**Metabolic enzyme levels in human TIG-3 fibroblasts across immortalization and Myc or RAS transformation (MRM panel, part 2)**

Normal human TIG-3 diploid fibroblasts were compared with derivatives immortalized by hTERT plus SV40 large and small T antigens, and with immortalized cells further transformed by c-Myc or by the activated H-RAS G12V mutant. Enzymes of central and specialized metabolism were quantified by targeted MRM using heavy-labelled recombinant protein internal standards.

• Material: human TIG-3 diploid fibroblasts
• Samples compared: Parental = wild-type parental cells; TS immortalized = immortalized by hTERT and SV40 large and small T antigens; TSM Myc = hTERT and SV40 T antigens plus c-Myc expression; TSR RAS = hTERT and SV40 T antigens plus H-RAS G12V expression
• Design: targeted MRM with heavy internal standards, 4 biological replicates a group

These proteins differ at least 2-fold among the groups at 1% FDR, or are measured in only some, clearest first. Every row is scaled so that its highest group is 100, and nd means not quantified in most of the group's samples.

| gene name | protein | Parental | TS immortalized | TSM Myc | TSR RAS |
| --- | --- | --- | --- | --- | --- |
| PTGS1 | Prostaglandin G/H synthase 1 | 100 | 5 | nd | nd |
| IMPDH1 | Inosine-5'-monophosphate dehydrogenase 1 | 42 | 54 | 100 | 50 |
| NDUFB6 | NADH dehydrogenase [ubiquinone] 1 beta subcomplex subunit 6 | 100 | 40 | 84 | 85 |
| UXS1 | UDP-glucuronic acid decarboxylase 1 | 51 | 42 | 44 | 100 |
| PFKFB4 | 6-phosphofructo-2-kinase/fructose-2,6-bisphosphatase 4 | 27 | 38 | nd | 100 |
| MTR | Methionine synthase | 37 | 91 | 65 | 100 |
| PC | Pyruvate carboxylase, mitochondrial | 66 | 100 | 48 | 32 |
| COQ5 | 2-methoxy-6-polyprenyl-1,4-benzoquinol methylase, mitochondrial | 56 | 33 | 100 | 48 |

Prostaglandin G/H synthase 1 (COX-1) is strongly expressed in parental fibroblasts, drops sharply after immortalization and was not detected in either transformed line. IMP dehydrogenase 1, a rate-limiting enzyme of guanine nucleotide synthesis, peaks in the Myc line, while PFKFB4 peaks in the RAS line and was not detected in Myc cells. The derived lines are single engineered populations, so clonal effects cannot be excluded.